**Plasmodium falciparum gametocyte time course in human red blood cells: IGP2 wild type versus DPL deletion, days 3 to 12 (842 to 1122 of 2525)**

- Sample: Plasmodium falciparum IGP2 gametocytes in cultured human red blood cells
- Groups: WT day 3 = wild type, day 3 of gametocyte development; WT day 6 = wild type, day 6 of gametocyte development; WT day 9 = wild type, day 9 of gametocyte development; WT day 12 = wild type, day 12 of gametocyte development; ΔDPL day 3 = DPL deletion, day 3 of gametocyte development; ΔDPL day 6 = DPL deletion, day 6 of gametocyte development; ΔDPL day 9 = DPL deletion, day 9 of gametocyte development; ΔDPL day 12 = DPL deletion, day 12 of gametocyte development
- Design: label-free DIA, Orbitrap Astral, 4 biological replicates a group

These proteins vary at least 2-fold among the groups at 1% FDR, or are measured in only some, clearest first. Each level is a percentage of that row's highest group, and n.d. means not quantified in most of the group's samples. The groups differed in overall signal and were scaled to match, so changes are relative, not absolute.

gene name	accession	protein	WT day 3	WT day 6	WT day 9	WT day 12	ΔDPL day 3	ΔDPL day 6	ΔDPL day 9	ΔDPL day 12
MAL7P1.110	Q8IBP3	Inosine triphosphate pyrophosphatase	17	49	82	87	16	56	68	100
PF3D7_1204200	Q8I604	Uncharacterized protein	24	25	40	76	29	35	71	100
PF3D7_0719500	A0A143ZVJ8	LEM3/CDC50 family protein, putative	26	53	82	73	34	76	100	82
PF41	Q8I1Y0	Merozoite surface protein P41	100	48	23	19	100	43	14	21
PF3D7_1019000	Q8IJL2	Eukaryotic translation initiation factor subunit eIF2A, putative	85	46	34	35	100	56	45	45
PF3D7_1117900	Q8III9	Uncharacterized protein	86	59	44	33	100	61	49	42
PF3D7_1326600	A0A5K1K8I1	Uncharacterized protein	34	40	100	99	29	28	35	35
PF3D7_1032800	C6S3E1	Leucine-rich repeat protein	32	69	96	98	30	67	79	100
PF3D7_1408200	Q8IM14	AP2 domain transcription factor AP2-G2, putative	94	100	60	51	98	69	48	35
PF3D7_0628500	C6KTC0	Uncharacterized protein	20	22	49	84	31	40	85	100
PF3D7_1339000	A0A5K1K8Y9	Uncharacterized protein	26	55	100	95	29	48	40	29
PF3D7_0918900	Q8I2W4	glutamate--cysteine ligase	35	72	83	89	34	75	81	100
PF3D7_0814400	Q8IAY0	Phospholipase DDHD1, putative	24	51	92	78	26	58	100	83
PF3D7_1347100	Q8IDM7	DNA topoisomerase	100	54	34	29	93	43	28	24
PF3D7_1246000	Q8I4X2	Uncharacterized protein	22	57	100	71	27	58	75	61
PF3D7_1009500	Q8IJV0	Metalloprotease, putative	100	58	26	36	88	41	24	30
PF3D7_1475700	Q8IK81	Tubulin epsilon chain, putative	n.d.	19	75	100	6	n.d.	14	15
PF45/48	Q8I6T1	Gametocyte surface protein P45/48	33	83	100	97	38	84	91	99
PF3D7_1331100	C0H5F0	DNA polymerase theta, putative	100	50	37	29	95	39	32	28
PF3D7_1024300	Q8IJG2	ATP synthase-associated protein, putative	23	36	64	73	24	38	76	100
PF3D7_1030300	Q8IJA2	Uncharacterized protein	91	35	17	21	100	29	24	25
PF3D7_0933100	C0H585	Uncharacterized protein	30	81	100	77	40	99	89	75
PF3D7_1129900	Q8II64	Major facilitator superfamily-related transporter, putative	36	68	90	89	38	79	93	100
PF3D7_0107000.1	Q8I272	Centrin-1	44	56	83	100	44	36	33	34
PF3D7_1001000	Q8IK27	Plasmodium RESA N-terminal domain-containing protein	100	52	25	21	61	37	13	11
PF3D7_0405700	Q8I1X1	histidinol-phosphate transaminase	100	35	47	53	81	32	47	42
PF3D7_0620400	C6KT44	Merozoite surface protein 10	91	54	25	24	100	52	22	27
PF3D7_0201800	O96123	Knob associated heat shock protein 40	100	60	30	24	83	48	34	29
PF3D7_1117000	Q8IIJ7	Major facilitator superfamily domain-containing protein	31	70	100	97	27	69	81	91
PF3D7_0620200	C6KT42	Uncharacterized protein	20	31	48	77	21	21	71	100
PF3D7_0622100	C6KT58	Uncharacterized protein	24	52	70	67	32	77	100	91
PF3D7_1121600	Q8IIF0	Exported protein 1	100	49	33	27	86	43	28	25
PF3D7_1347800	A0A5K1K981	Leucine-rich repeat protein	n.d.	33	100	82	n.d.	8	9	13
PF3D7_0626700	C6KTA3	ATPase	43	74	94	91	35	73	83	100
FP3	Q8IIL0	Falcipain-3	88	77	57	38	100	58	39	36
CDPK2	Q8ICR0	Calcium-dependent protein kinase 2	33	61	100	93	32	59	98	85
PF3D7_1355300	Q8IDE8	Histone-lysine N-methyltransferase, putative	100	58	42	33	94	67	47	40
PF3D7_0113800	Q8I2E0	Duffy-antigen binding domain-containing protein	100	40	27	27	91	37	29	23
LipL1	Q8IEG9	Lipoate--protein ligase 1	38	64	100	80	33	65	88	89
PF3D7_0809600	C0H4T3	separase	47	77	97	100	34	39	32	31
PF3D7_0619300	C6KT33	Uncharacterized protein	39	100	87	70	49	71	42	36
PF3D7_1241800	Q8I511	ATP-dependent RNA helicase	100	43	32	40	95	44	42	40
PF3D7_1124500	Q8IIB8	Pyruvate dehydrogenase E1 component subunit alpha	90	29	22	25	100	42	35	41
PF3D7_0827800	Q8IBB0	SET domain protein, putative	100	37	27	26	92	31	27	26
PF3D7_0523300	Q8I3N1	Cytochrome c oxidase subunit ApiCOX18, putative	32	55	91	89	35	57	82	100
PF3D7_1115800	Q8IIK7	Uncharacterized protein	68	48	27	31	100	52	35	33
PF3D7_1405800	Q8IM36	Ribosome biogenesis protein BOP1 homolog	100	51	37	36	95	50	47	42
PF3D7_0627500	C6KTB1	Protein DJ-1	30	66	84	90	32	75	74	100
PF3D7_0107100	Q8I271	Uncharacterized protein	17	56	100	61	17	48	81	68
PF3D7_1014100	Q8IJQ4	Merozoite surface protein MSA180	100	50	29	29	81	34	21	26
PF3D7_1404900	Q8IM45	Uncharacterized protein	100	43	30	30	69	42	34	38
PF3D7_0424900	Q8IFL7	Plasmodium RESA N-terminal domain-containing protein	98	45	25	27	100	45	35	33
PF3D7_1125800	Q8IIA6	Kelch domain-containing protein, putative	73	32	19	23	100	40	31	33
PF3D7_0417200	Q8I1R6	Bifunctional dihydrofolate reductase-thymidylate synthase	34	71	79	100	38	68	59	75
PF3D7_0413500	Q8I1V2	Serine/threonine-protein phosphatase PGAM5, mitochondrial	34	50	83	88	40	61	87	100
PF3D7_1477500	Q8IK60	Plasmodium RESA N-terminal domain-containing protein	100	66	43	36	77	48	40	28
PF3D7_1215500	C6S3K6	RIIa domain-containing protein	2	6	56	100	n.d.	9	10	14
PF3D7_1479000	Q7KQL7	Acyl-CoA synthetase	35	26	20	22	100	55	44	51
PF3D7_1471100	Q8IKC8	Exported protein 2	100	56	36	36	86	51	32	36
PF3D7_0807500	Q8IAR3	Proteasome subunit alpha type-6, putative	36	55	46	100	33	43	58	71
PF3D7_1440500	Q8IL65	Allantoicase, putative	36	64	100	86	39	67	88	83
PF3D7_1421100	Q8ILN9	Uncharacterized protein	39	68	100	88	36	70	93	97
PF3D7_0918400	C0H544	EGF-like domain-containing protein	36	91	100	74	49	96	81	71
PF3D7_1202200	Q8I623	Mitochondrial phosphate carrier protein	34	59	82	84	38	74	89	100
PF3D7_0910200	Q8I350	Uncharacterized protein	100	42	26	31	99	34	31	32
MSP9	Q8I5D2	Merozoite surface protein 9	92	60	26	63	100	59	25	53
PF3D7_0828800	Q8IBB9	GPI-anchored micronemal antigen	35	75	88	81	55	97	87	100
PF3D7_1359000	C0H5J0	Uncharacterized protein	100	38	36	39	88	40	48	42
PF3D7_1467800	Q8IKF9	IMS import disulfide relay-system CHCH-CHCH-like Cx9C domain-containing protein	27	43	67	76	28	53	84	100
PF3D7_1303600	Q8IES9	Uncharacterized protein	100	27	19	17	99	32	22	27
PF3D7_0728600	Q8IBH2	RING zinc finger protein, putative	32	62	84	100	39	70	82	81
PF3D7_1121500	Q8IIF1	Uncharacterized protein	32	39	75	53	45	58	100	76
PF3D7_0516800	Q8I3U0	AP2 domain transcription factor AP2-O2, putative	34	68	61	65	65	100	88	83
PF3D7_0929100	Q8I2L9	Uncharacterized protein	31	49	85	71	42	71	100	95
PF3D7_0406500	C0H491	NYN domain-containing protein, putative	100	65	50	35	97	84	62	46
PF3D7_1409900	Q8ILZ6	Phosphatidate cytidylyltransferase	87	69	44	34	100	61	37	34
PF3D7_1430100	Q8ILG3	Serine/threonine-protein phosphatase 2A activator	29	78	100	87	33	84	73	85
PF3D7_1328600	C0H5E7	Uncharacterized protein	10	23	63	62	22	43	100	90
PF3D7_1456600	Q8IKR3	Mitochondrial ribosomal protein L28, putative	35	69	100	65	31	58	75	66
PF3D7_0921800	C0H549	Ribosome production factor 1, putative	100	45	30	34	95	42	35	39
PF3D7_1038400	Q8I6U6	Gametocyte-specific protein	32	58	30	100	31	48	48	55
PF3D7_0934300	Q8I2H5	ATP synthase-associated protein, putative	30	49	85	76	35	64	87	100
PF3D7_1110700	A0A143ZXR3	Actin-like protein, putative	24	56	62	73	32	63	62	100
PF3D7_1355700	Q8IDE5	protein-serine/threonine phosphatase	79	54	36	43	100	47	38	42
PF3D7_0927800	Q8I2N1	Cytochrome c oxidase subunit 5B, putative	33	61	94	93	35	61	83	100
PF3D7_0320000	C0H480	Protein phosphatase inhibitor 2	16	25	35	80	15	40	100	80
TCTP	Q8I3Z5	Translationally-controlled tumor protein homolog	32	76	62	63	40	100	77	88
PF3D7_1143800	Q8IHS7	Oocyst capsule protein Cap93, putative	100	52	38	29	97	55	35	29
PF3D7_0409300	Q9U0J3	Methyltransferase, putative	100	42	29	29	92	47	33	34
PF3D7_1356300	Q8IDD9	Ubiquitin-conjugating enzyme E2, putative	25	58	69	86	31	70	72	100
PF3D7_1425200	Q8ILL1	Enoyl-CoA hydratase, putative	36	62	100	98	32	50	75	95
PF3D7_1107800	Q8IIS4	AP2 domain transcription factor, putative	89	42	31	40	100	46	47	48
PF3D7_1251100	Q8I4S3	Uncharacterized protein	86	32	14	10	100	50	28	25
PF3D7_1131100	Q8II53	Serpentine receptor, putative	82	49	31	31	100	57	34	36
PF3D7_1006600	Q8IJX5	Phosducin-like protein 3, putative	28	67	74	91	28	65	70	100
PF3D7_1467100	Q8IKG6	DNA-3-methyladenine glycosylase II	100	63	38	29	88	43	24	19
PGK	P27362	Phosphoglycerate kinase	37	78	74	86	40	89	78	100
PF3D7_0927300	Q8I2N6	Fumarate hydratase	37	54	81	84	39	53	76	100
PF3D7_0815400	Q8IAZ1	ATP synthase-associated protein, putative	30	46	86	78	34	58	92	100
PF3D7_0710700	Q8IBY3	Uncharacterized protein	100	35	32	25	90	31	46	23
PF3D7_1303000	Q8IET5	ATP synthase-associated protein, putative	32	49	84	80	35	66	100	99
PF3D7_1413100	Q8ILW3	Uncharacterized protein	23	51	99	100	17	17	20	22
PF3D7_0729400	Q8IBG5	Ribosome biogenesis protein BRX1, putative	100	42	35	37	95	41	44	44
PF3D7_1447800	Q8IKZ7	Calponin homology domain-containing protein, putative	89	57	50	36	100	61	61	45
PF3D7_1215100	Q8I5Q5	SUN domain-containing protein, putative	37	89	100	88	46	84	75	80
PF3D7_0526700	Q8I3J8	Uncharacterized protein	100	34	26	27	96	35	26	29
PF3D7_1340800	Q8IDS8	Mitochondrial pyruvate carrier	26	44	84	74	34	70	100	100
PF3D7_0506800	Q8I434	Transcription factor 25, putative	99	39	36	34	100	45	46	37
PF3D7_1113200	Q8IIN0	Uncharacterized protein	27	76	100	57	16	44	55	66
PF3D7_1142100	Q8IHU4	J domain-containing protein	98	62	47	49	100	53	42	36
PF3D7_0825400	C0H4X8	ATP synthase-associated protein, putative	31	51	76	84	35	66	78	100
PF3D7_1031400.1	A0A143ZXT6	OTU-like cysteine protease	21	36	51	100	25	38	54	74
PF3D7_1205500	Q8I5Z0	E3 ubiquitin-protein ligase CHFR	36	92	59	62	42	100	55	61
PF3D7_0520600	C0H4F3	Bis(5'-nucleosyl)-tetraphosphatase [asymmetrical]	22	70	62	68	33	100	82	90
PF3D7_0103200	Q8I2A8	Nucleoside transporter 4	70	100	49	32	81	100	42	37
PF3D7_1204100	Q8I605	Uncharacterized protein	28	25	56	71	35	45	100	88
PF3D7_1311700	Q8I6T6	Cytochrome c, putative	24	49	84	93	22	49	100	100
PMIX	Q8ILG2	Plasmepsin IX	31	42	64	73	43	52	75	100
PF3D7_0819100	Q8IB26	BRIX domain, putative	100	30	32	35	87	31	36	41
ROPE	O96133	Repetitive organellar protein	37	82	100	83	51	90	88	79
PF3D7_0520800	A0A5K1K8L5	Uncharacterized protein	100	52	35	34	78	39	24	27
PF3D7_0220800	O96279	Cytoadherence linked asexual protein 2	100	56	25	31	100	48	31	32
PF3D7_0505800	Q8I444	Small ubiquitin-related modifier	86	68	50	59	100	54	45	29
PF3D7_1326500	A0A5K1K847	Uncharacterized protein	37	58	100	97	46	54	78	65
PF3D7_0305400	Q9NLB5	Uncharacterized protein	37	63	100	64	30	57	83	70
PF3D7_0625400	C6KT90	Uncharacterized protein	100	43	24	27	99	61	37	36
PF3D7_0936800	Q8I2F2	Plasmodium RESA N-terminal domain-containing protein	100	65	43	43	81	48	37	42
PF3D7_0728700	Q8IBH1	Alpha/beta hydrolase, putative	91	61	38	33	100	33	24	25
PF3D7_1437700	Q8IL89	Succinyl-CoA ligase, putative	38	51	77	100	40	36	49	63
PF3D7_1405700	Q8IM37	RING zinc finger protein, putative	34	69	100	69	43	84	95	72
PF3D7_0802800	Q8IAM8	Serine/threonine-protein phosphatase	32	56	68	100	34	53	60	64
PF3D7_0627700	C6KTB3	Transportin	71	68	43	38	100	67	38	42
PF3D7_0909600	Q8I356	Uncharacterized protein	43	54	85	94	38	67	89	100
PF3D7_1120900	Q8IIF8	Heat shock factor-binding protein 1	21	33	82	100	17	20	24	29
PF3D7_1423300	Q8ILL9	Serine/threonine-protein phosphatase	77	55	31	41	100	76	53	61
PF3D7_1445200	Q8IL21	ATP-dependent RNA helicase	100	48	37	42	98	47	48	47
PF3D7_0608500	C6KST3	Proteasome subunit alpha type-2	39	56	52	100	33	45	62	68
PF3D7_0825000	C0H4X7	Uncharacterized protein	71	37	28	33	100	43	41	42
PF3D7_1415700	Q8ILT9	serine C-palmitoyltransferase	34	71	89	56	44	88	100	62
PF3D7_1014900	Q8IJP6	Uncharacterized protein	64	41	23	30	100	43	34	36
PF3D7_0713100	Q8IBW5	Pfmc-2TM Maurer's cleft two transmembrane protein	100	30	n.d.	n.d.	26	4	n.d.	n.d.
PF3D7_1010900	Q8IJT6	PIH1 N-terminal domain-containing protein	42	67	95	100	35	43	38	37
PF3D7_1403700	Q8IM57	Translocation associated membrane protein, putative	84	70	51	36	100	79	52	40
PF3D7_0531100	Q8I3F7	Uncharacterized protein	20	22	72	62	22	40	100	79
PF3D7_1033900	Q8IJ70	Ubiquitin-conjugating enzyme E2, putative	23	45	70	96	20	46	55	100
PF14_0089	Q8IM04	Uncharacterized protein PF3D7_1409200	26	54	86	75	26	67	100	80
PF3D7_1217900	Q8I5M9	PPPDE peptidase domain-containing protein, putative	35	80	100	85	38	88	89	97
PF3D7_1242300	Q8I506	DUF7641 domain-containing protein	30	66	82	82	32	75	100	93
PF3D7_0810300	C0H4T6	Protein phosphatase PPM5, putative	31	38	39	100	31	45	50	56
PF3D7_0824500	Q8IB79	Uncharacterized protein	31	52	100	65	26	42	87	73
PF3D7_0933600	Q8I2I2	Mitochondrial-processing peptidase subunit beta, putative	39	60	84	92	41	65	78	100
PF3D7_1419600	Q8ILQ4	Uncharacterized protein	33	66	100	80	41	76	86	71
PF3D7_0626900	C6KTA5	Mitochondrial ribosomal protein L46, putative	31	58	100	63	32	55	84	69
PF3D7_0622300	C6KT60	Vacuolar transporter chaperone, putative	64	34	68	64	70	48	100	94
PF3D7_0516400	Q8I3U4	Phosducin-like protein 1, putative	27	49	60	80	35	66	87	100
PF3D7_1126600	Q8II98	Steryl ester hydrolase, putative	37	60	88	75	42	78	100	92
PF3D7_0518600	Q8I3S4	WD repeat-containing protein 26, putative	38	51	95	100	42	59	88	77
PF3D7_0831600	A0A143ZVM1	Cytoadherence linked asexual protein 8	98	60	35	45	100	53	36	49
PF3D7_1442400	Q8IL47	Uncharacterized protein	81	79	48	34	100	88	53	41
PF3D7_0523100	Q8I3N3	Mitochondrial-processing peptidase subunit alpha, putative	39	56	80	92	41	61	75	100
PF3D7_0601500	C6KSL7	Plasmodium RESA N-terminal domain-containing protein	100	69	46	39	79	43	35	32
PF3D7_1033000	Q8IJ78	Heptatricopeptide repeat-containing protein HPR1, putative	30	62	100	61	30	50	75	60
PF3D7_0506100	Q8I441	60S ribosomal subunit protein L24, putative	100	47	31	42	92	41	40	48
PF3D7_0708700	Q8IC02	Cg8 protein	31	47	68	95	36	57	75	100
PF3D7_1362000	A0A5K1K922	Cytochrome c oxidase subunit ApiCOX24, putative	32	49	72	86	36	55	70	100
PF3D7_1200700	Q8I638	Acyl-CoA synthetase	81	56	33	30	100	62	48	48
PF3D7_1350100	Q8IDJ8	Lysine--tRNA ligase	37	65	74	82	40	74	74	100
PF3D7_0627800	C6KTB4	acetate--CoA ligase	100	54	37	54	90	54	44	55
PF3D7_1352200	A0A5K1K8T1	U3 small nucleolar RNA-associated protein 15, putative	100	43	32	25	80	41	37	29
PF3D7_1249200	A0A144A0N6	Uncharacterized protein	6	31	78	100	16	n.d.	22	n.d.
PF3D7_1136600	Q8IHZ8	Uncharacterized protein	100	40	34	33	86	39	43	33
PF3D7_0316200	O77393	Uncharacterized protein	34	44	100	83	31	47	87	63
PF3D7_0115600	Q8I2C5	Rifin	100	23	8	10	32	13	n.d.	n.d.
PF3D7_0809250	A0A5K1K8Z8	Uncharacterized protein	27	46	61	90	27	51	54	100
PF3D7_1037500	Q8IJ32		94	58	51	37	100	55	37	36
PF3D7_0305700	O97241	Ubiquitin-conjugating enzyme E2, putative	30	69	60	78	35	76	66	100
PF3D7_1222400	Q8I5J1	AP2 domain transcription factor	66	35	27	30	100	33	35	39
PF3D7_1302400	C0H596	MARVEL domain-containing protein	5	17	32	53	17	44	33	100
PF3D7_0501300	Q8I487	Skeleton-binding protein 1	100	66	38	42	87	54	37	44
PF3D7_0706300	C0H4L4	Uncharacterized protein	100	38	15	9	95	30	20	13
DDX31	Q8IBN8	ATP-dependent DNA helicase DDX31	100	34	32	37	91	36	44	43
PF3D7_1402200	Q8IM67	Cytochrome c oxidase subunit ApiCOX19, putative	35	49	73	91	41	59	68	100
PF3D7_1022900	Q8IJH6	CDGSH iron-sulfur domain-containing protein, putative	33	48	90	87	38	62	86	100
PF3D7_1461300	Q8IKL9	40S ribosomal protein S28e, putative	65	52	26	100	39	38	70	84
PF3D7_0630400	C6KTD9	Uncharacterized protein	32	56	73	53	46	100	90	81
PF3D7_0702500	Q8IC42	Uncharacterized protein	100	67	38	40	86	49	39	35
PF3D7_0308500	O97256	Activator of Hsp90 ATPase, putative	34	73	88	85	33	69	70	100
PF3D7_0821900	C0H4W7	Uncharacterized protein	30	70	100	65	27	48	75	57
GPI8	Q8II76	GPI-anchor transamidase	38	74	90	86	47	92	98	100
PF3D7_1476600	Q8IK70	Uncharacterized protein	100	42	28	28	94	53	36	30
PF3D7_0801400	A0A5K1K9E5	Uncharacterized protein	37	96	93	34	45	100	53	28
PF3D7_1017400	Q8IJM5		35	45	59	69	28	45	54	100
PF3D7_1479200	Q8IK45	Plasmodium RESA N-terminal domain-containing protein	21	29	29	19	84	100	69	67
PF3D7_1009200	Q8IJV3	Ribonuclease, putative	49	81	71	39	64	100	59	39
PF3D7_1432700	A0A144A3E6	protein-L-isoaspartate(D-aspartate) O-methyltransferase	31	77	90	100	31	59	58	77
PF3D7_1341700	A0A5K1K9F5	Uncharacterized protein	25	63	100	89	36	52	70	66
PF3D7_1025900	A0A143ZYA5	Uncharacterized protein	90	54	30	30	100	46	34	27
CSP	Q7K740	Circumsporozoite protein	10	40	45	49	15	100	56	88
PF3D7_1035400	Q8IJ55	Merozoite surface protein 3	61	38	13	100	45	30	37	95
PFE0165w	Q8I467	Cofilin/actin-depolymerizing factor homolog 1	25	52	64	75	30	66	62	100
PF3D7_1313900	C0H5B4	Ankyrin-repeat protein, putative	95	78	81	57	100	54	40	38
PF3D7_1119400	Q8IIH3	HECT-type E3 ubiquitin transferase	36	33	64	100	32	35	71	80
PF3D7_0821400	Q8IB48	Uncharacterized protein	100	56	51	47	90	43	32	23
PF3D7_1232600	Q8I596	Uncharacterized protein	37	52	100	77	40	62	100	90
PF3D7_1116800	Q8IIJ8	Heat shock protein 101	97	58	46	40	100	68	50	49
RH1	P86148	Reticulocyte-binding protein homolog 1	97	41	25	31	100	30	25	32
PF3D7_1320000	A0A5K1K8Q9	Golgi protein 1	100	54	42	39	80	63	45	45
PF3D7_1216400	Q8I5P3	Uncharacterized protein	95	88	56	47	100	81	47	33
PF3D7_0715400	A0A143ZXA3	Secreted ookinete protein, putative	14	32	69	73	19	33	94	100
PF3D7_1244600	Q8I4Y5	ADP-ribosylation factor GTPase-activating protein	34	54	78	72	39	76	92	100
PF3D7_1230300	Q8I5B7	Subpellicular microtubule protein 2, putative	68	100	42	24	63	44	25	20
MAL3P3.6	O77323	T-complex protein 1 subunit eta	44	70	77	92	39	68	71	100
PF3D7_0803800	Q7K6A9	Proteasome subunit beta	37	55	49	100	33	40	59	68
PF3D7_0307500	O97253	Protein FAM33A	91	46	40	44	100	41	50	56
PF3D7_0107200	B9ZSI5	CCR4 domain-containing protein 3, putative	32	67	100	93	27	60	94	89
PF3D7_1446100	Q8IL12	Uncharacterized protein	26	100	75	65	34	87	93	79
PF3D7_0528700	Q8I3I0	Peptidyl-prolyl cis-trans isomerase	35	65	83	87	29	75	91	100
PF3D7_0709400	Q8IBZ5	Cg7 protein	54	60	100	99	52	37	40	31
PF3D7_0914400	Q8I308	At4g15545-like C-terminal domain-containing protein	87	38	35	41	100	47	46	54
PF3D7_0312900	O77342	Uncharacterized protein	27	100	36	25	37	80	31	23
PF3D7_0725300	Q8IBJ8	WD repeat-containing protein	100	49	35	38	96	50	38	42
PF3D7_0204800	O96144	3'-5' exonuclease, putative	28	49	100	60	25	51	82	70
PF3D7_1040200	Q8IJ07	Stevor	100	40	12	9	31	10	n.d.	n.d.
PF3D7_1412000	Q8ILX4	P1/s1 nuclease, putative	92	27	16	22	100	35	23	21
PF3D7_1349600	A0A5K1K8Z5	Uncharacterized protein	96	45	36	46	100	41	50	61
PF3D7_0306800	O97247	CCT-beta	44	70	81	94	39	69	77	100
PF3D7_1214600	Q8I5R0	Adrenodoxin-type ferredoxin, putative	25	54	93	91	17	50	100	98
PF3D7_1037100	Q8IJ37	pyruvate kinase	100	55	59	45	65	40	39	49
proRS	Q8I5R7	Proline--tRNA ligase	40	76	80	80	44	89	84	100
PF3D7_0203700	A0A143ZWE8	Protein MAK16, putative	100	45	35	35	97	48	46	42
PF3D7_1226200	Q8I5F5	Uncharacterized protein	27	32	65	52	36	51	100	75
PF3D7_0727900	Q8IBH8	3'-5' exonuclease domain-containing protein	100	55	40	33	96	60	41	39
PF3D7_1302300	C0H595	Uncharacterized protein	100	36	14	16	89	40	16	12
PF3D7_0406400	C0H490	hydroxyacylglutathione hydrolase	27	59	79	91	29	68	88	100
PF3D7_0713500	Q8IBW2	Uncharacterized protein	13	31	60	100	15	16	22	41
PF3D7_0806300	C0H4S2	Ferlin-like protein, putative	40	60	95	78	54	82	100	99
PF3D7_1001500	Q8IK21	Early transcribed membrane protein 10.1	72	26	23	24	100	70	60	62
PF3D7_1446600	Q8IL07	Centrin-2	35	70	87	100	45	66	67	79
PF3D7_1231800	Q8I5A3	Asparagine-rich protein, putative	100	43	25	25	87	51	40	34
PF3D7_1366800	C0H5K9	Phosphatidylserine synthase, putative	86	70	44	35	100	82	48	46
PTP7	O97336	EMP1 trafficking protein-7	100	63	32	32	81	46	28	30
PF3D7_0710200	Q8IBY8	Uncharacterized protein	64	81	97	100	65	49	46	40
PF3D7_1365600	Q8ID53	DNA topoisomerase 6 subunit B, putative	n.d.	33	38	69	17	32	60	100
PF3D7_1439000	Q8IL79	Copper transport protein	86	50	19	31	100	46	26	36
PF3D7_1335000	Q8IDX9	MSP7-like protein	66	15	13	12	100	20	14	13
PF3D7_0711300	Q8IBX7	Uncharacterized protein	100	50	27	33	83	28	26	31
PF3D7_0621300	C6KT51	mRNA-binding protein PUF3	100	45	40	51	97	40	49	52
PF3D7_0308000	O77321	DNA polymerase delta small subunit, putative	35	50	58	100	37	43	45	56
PF3D7_0909500	Q8I357	Subpellicular microtubule protein 1, putative	62	55	47	18	100	36	47	29
PF3D7_1028300	Q8IJC1	rRNA-processing protein EBP2, putative	100	36	32	42	87	39	46	49
PF3D7_1133300	Q8II31	LEM3/CDC50 family protein, putative	89	38	12	11	100	39	9	20
PF3D7_0802700	Q8IAM7	Uncharacterized protein	25	49	71	75	22	57	100	99
PF3D7_1441400	Q8IL56	FACT complex subunit SSRP1	52	59	67	100	51	51	40	39
PF3D7_1001900	Q8IK17	Pv-fam-h protein	100	63	36	44	93	51	34	42
PF3D7_1406800	Q8IM26	Glideosome associated protein with multiple membrane spans 3	31	73	100	72	39	77	79	76
PF3D7_0913100	Q8I321	Heptatricopeptide repeat-containing protein, putative	30	56	100	70	30	54	92	90
PF3D7_1131500	Q8II49	Uncharacterized protein	85	97	63	30	100	87	50	36
PF3D7_1218900	Q8I5L8	WD repeat-containing protein, putative	37	73	96	86	37	81	91	100
PF3D7_0208200	O96169	KRR1 small subunit processome component	74	35	57	87	75	44	95	100
PF3D7_1110100	A0A143ZYA8	C2 domain-containing protein	69	92	61	41	85	100	63	40
PF3D7_1328100	Q8I6T3	Proteasome subunit beta	37	56	50	100	33	42	60	66
PF3D7_1355500	Q8IDE7	Serine/threonine-protein phosphatase T	37	81	75	96	42	75	69	100
PF3D7_1011800	Q8IJS7	PRE-binding protein	95	84	50	43	100	97	56	43
PF3D7_1201100	Q8I634	RESA-like protein with PHIST and DnaJ domains	100	55	30	26	85	38	27	22
PF3D7_1122500	Q8IIE1	Uncharacterized protein	90	61	51	40	100	61	57	34
PF3D7_0621700	C6KT54	RAP domain-containing protein	100	43	51	36	97	34	44	42
PF3D7_1340900	Q8IDS7	Phosphate transporter	80	53	36	30	100	51	36	31
PF3D7_0911200	Q8I340	Uncharacterized protein	86	47	32	47	100	41	42	54
PF3D7_1248600	Q8I4U8	GPI transamidase component PIG-S	37	76	94	90	45	93	94	100
PF3D7_0618100	C6KT21	Uncharacterized protein	38	66	97	71	47	69	100	84
PF3D7_1011400	Q8IJT1	Proteasome subunit beta	39	54	52	100	32	42	62	70
PF3D7_1135500	A0A143ZYI9	RRM domain-containing protein	32	62	100	69	31	48	61	47
PF3D7_1433800	Q8ILC5	Uncharacterized protein	26	35	100	98	22	24	31	29
PF3D7_0707400	C0H4M1	AAA family ATPase, putative	100	48	52	40	87	51	55	49
PF3D7_1143600	Q8IHT0	Uncharacterized protein	34	45	41	100	31	26	41	38
PF3D7_1357700	A0A5K1K903	U3 small nucleolar RNA-associated protein 21, putative	100	53	40	49	89	49	52	55
PF3D7_1132200	Q8II43	T-complex protein 1 subunit alpha	45	71	81	98	41	71	76	100
PF3D7_0915300	Q8I2Z9	Heptatricopeptide repeat-containing protein, putative	75	79	100	40	78	52	56	31
PF3D7_0723100	Q8IBM2	Protein CPH1, putative	17	38	100	98	n.d.	31	74	83
PF3D7_0814300	Q8IAX9	AAA family ATPase, putative	47	34	48	88	46	47	83	100
PF3D7_1238500	Q8I538	Uncharacterized protein	44	54	96	100	46	42	51	42